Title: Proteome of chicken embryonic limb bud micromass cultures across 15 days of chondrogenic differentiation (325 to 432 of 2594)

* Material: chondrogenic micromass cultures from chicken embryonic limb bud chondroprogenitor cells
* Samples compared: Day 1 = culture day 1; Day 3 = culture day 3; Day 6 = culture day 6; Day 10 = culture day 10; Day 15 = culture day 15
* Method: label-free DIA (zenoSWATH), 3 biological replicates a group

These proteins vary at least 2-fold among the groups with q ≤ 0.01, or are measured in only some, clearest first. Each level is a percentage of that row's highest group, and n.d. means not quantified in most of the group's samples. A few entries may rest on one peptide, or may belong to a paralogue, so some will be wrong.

symbol,description,Day 1,Day 3,Day 6,Day 10,Day 15
DUT,Deoxyuridine 5'-triphosphate nucleotidohydrolase,100,16,8,8,6
LOC107050492,Glutathione S-transferase,25,83,97,86,100
RAB31,Uncharacterized protein,22,48,76,89,100
ALDH18A1,Delta-1-pyrroline-5-carboxylate synthase,21,23,37,60,100
CA4,Carbonate dehydratase IV,n.d.,n.d.,9,24,100
TUBB3,Tubulin beta chain,100,27,22,20,17
CRISPLD2,Uncharacterized protein,n.d.,15,41,100,10
PCMT1L,Protein-L-isoaspartate O-methyltransferase,18,36,49,84,100
RCJMB04_2j15,Protein kinase domain-containing protein,100,57,37,30,22
POLDIP3,RRM domain-containing protein,100,18,23,17,12
PHYKPL,Uncharacterized protein,n.d.,45,19,86,100
MBD3,MBD domain-containing protein,100,33,14,19,9
GSN,Actin-depolymerizing factor,27,63,78,88,100
CHAF1A,Chromatin assembly factor 1 subunit A,100,58,13,28,20
CPQ,Carboxypeptidase Q,15,44,85,58,100
LNPEP,Uncharacterized protein,26,29,50,100,87
NR2C2,Uncharacterized protein,100,6,n.d.,n.d.,n.d.
IK,Uncharacterized protein,100,28,16,30,29
GCLC,Glutamate--cysteine ligase,24,19,29,68,100
FBN3,Uncharacterized protein,88,100,99,43,15
GPI,Glucose-6-phosphate isomerase,28,48,55,67,100
A0A3Q2TY54,PLD phosphodiesterase domain-containing protein,17,39,51,57,100
KIF6,Kinesin-like protein,19,65,100,54,50
FUS,RRM domain-containing protein,100,34,37,26,20
PRDX4,Thioredoxin domain-containing protein,26,48,64,81,100
ARG2,Arginase,100,46,9,15,n.d.
Q9I9P1,Mothers against decapentaplegic homolog,51,100,93,30,17
ST13P5,TPR_REGION domain-containing protein,100,43,15,45,51
Q90WF0,CgABP260,24,100,74,68,31
CTSV,Uncharacterized protein,19,33,34,37,100
NCAPG,Cnd3 domain-containing protein,100,58,29,17,n.d.
PGD,"6-phosphogluconate dehydrogenase, decarboxylating",30,57,75,76,100
THBS4,Uncharacterized protein,33,69,84,100,23
PRKG1,cGMP-dependent protein kinase,28,63,99,100,91
ATP6V0C,V-type proton ATPase proteolipid subunit,21,24,46,66,100
DDX17,RNA helicase,100,49,29,37,22
LOC107049542,Uncharacterized protein,100,31,28,20,13
RCJMB04_16m20,AAA domain-containing protein,100,48,29,28,18
HIST1H111R,H15 domain-containing protein,100,29,28,24,17
CHRAC1,CBFD_NFYB_HMF domain-containing protein,100,23,13,n.d.,11
DHRS7,Uncharacterized protein,29,27,39,58,100
FASN,3-hydroxyacyl-[acyl-carrier-protein] dehydratase,100,89,50,36,28
SCD5,FA_desaturase domain-containing protein,77,100,51,24,n.d.
LAMB1,Laminin subunit beta-1,100,62,43,41,18
ENY2,Transcription and mRNA export factor ENY2,100,25,17,32,29
LSAMP,"ChLAMP, g11-isoform",34,91,47,100,22
CYB5A,Cytochrome b5,30,50,72,86,100
LOC107050456,Glycogen [starch] synthase,26,83,100,95,90
ENO1,2-phospho-D-glycerate hydro-lyase,27,72,73,90,100
A0A1D5PZM0,Uncharacterized protein,16,49,18,100,74
GATAD2B,GATA-type domain-containing protein,100,50,15,25,20
MPST,Uncharacterized protein,27,62,100,68,73
PLIN4,Perilipin,100,25,10,24,33
F1NH79,DNA helicase,98,100,69,48,29
RANBP1,RanBD1 domain-containing protein,100,45,24,36,40
GNL3,Guanine nucleotide-binding protein-like 3,100,42,20,32,27
HTRA3,Uncharacterized protein,n.d.,12,100,85,67
YWHAG,14-3-3 protein gamma,24,49,53,62,100
SDC2,Syndecan,14,31,100,79,73
MRPL15,"39S ribosomal protein L15, mitochondrial",100,37,28,36,19
TMEM43,Uncharacterized protein,30,37,57,70,100
C19orf43,Uncharacterized protein,100,19,30,9,34
KPNA2,Importin subunit alpha,100,24,13,15,n.d.
POSTN,Uncharacterized protein,13,35,31,100,98
SFPQ,Uncharacterized protein,100,47,28,39,34
LOC769000,Mothers against decapentaplegic homolog,100,44,39,29,21
TOMM70,TPR_REGION domain-containing protein,100,35,26,26,30
A0A3Q2TS28,Protein HGH1 homolog,100,28,10,37,31
EBF1,IPT/TIG domain-containing protein,100,83,45,18,n.d.
NIT1,CN hydrolase domain-containing protein,12,55,100,71,85
DCTN2,Dynactin subunit 2,100,20,19,26,40
ATP5H,"ATP synthase subunit d, mitochondrial",100,10,25,27,27
C5H14ORF169,Bifunctional lysine-specific demethylase and histidyl-hydroxylase,100,26,40,21,26
FBLN2,Uncharacterized protein,55,34,49,100,18
SUMO1,Small ubiquitin-related modifier 1,100,18,22,23,22
LIMA1,LIM zinc-binding domain-containing protein,100,27,29,31,37
IBR,Nrf1_DNA-bind domain-containing protein,100,35,19,33,28
CDKAL1,CDK5 regulatory subunit-associated protein 1-like 1,100,90,71,45,17
REEP5,Receptor expression-enhancing protein,26,39,69,71,100
LCP1,Uncharacterized protein,23,32,53,53,100
RCJMB04_6n9,SERPIN domain-containing protein,23,44,93,77,100
RCJMB04_1i19,Thymopoietin,100,37,19,34,41
MLEC,Malectin domain-containing protein,29,43,63,84,100
ABCC1,Multidrug resistance-associated protein 1,14,20,43,62,100
NCAM1,Neural cell adhesion molecule 1,100,77,35,22,n.d.
ARPC4,Actin-related protein 2/3 complex subunit 4,31,49,68,74,100
ANO10,Anoctamin,24,46,78,77,100
HNRNPA1,Helix-destabilizing protein,100,17,n.d.,9,5
RCJMB04_20j14,Serine and arginine rich splicing factor 4,100,67,22,61,53
MYO6,Unconventional myosin-6,23,59,66,99,100
ENDOD1,Uncharacterized protein,24,17,42,69,100
SFXN1,Sidoreflexin,19,28,60,65,100
HDAC2,Histone deacetylase 2,100,78,61,41,30
RCJMB04_23p16,FABP domain-containing protein,27,23,28,100,53
RCJMB04_8a2,RDHE2 dehydrogenase,14,14,28,47,100
TNNI1,Uncharacterized protein,41,100,n.d.,22,n.d.
ARHGDIA,Uncharacterized protein,29,58,71,74,100
TOP2B,DNA topoisomerase 2,91,100,81,48,31
ATP5D,ATP synthase F1 subunit delta,100,17,29,22,21
MVP,Major vault protein,29,70,89,91,100
NEFM,Vimentin,25,16,35,47,100
H2AFY2,Core histone macro-H2A,100,56,41,36,29
APOA1BP,NAD(P)H-hydrate epimerase,26,77,100,87,94
TOP2A,DNA topoisomerase 2,96,100,75,44,28
Alx-4,Paired type homeodomain protein,74,100,39,45,25
TMED7,GOLD domain-containing protein,26,33,54,70,100
SLC9A3R1,Na(+)/H(+) exchange regulatory cofactor NHE-RF,100,33,23,18,18
TPM2,Tropomyosin beta chain,24,43,50,56,100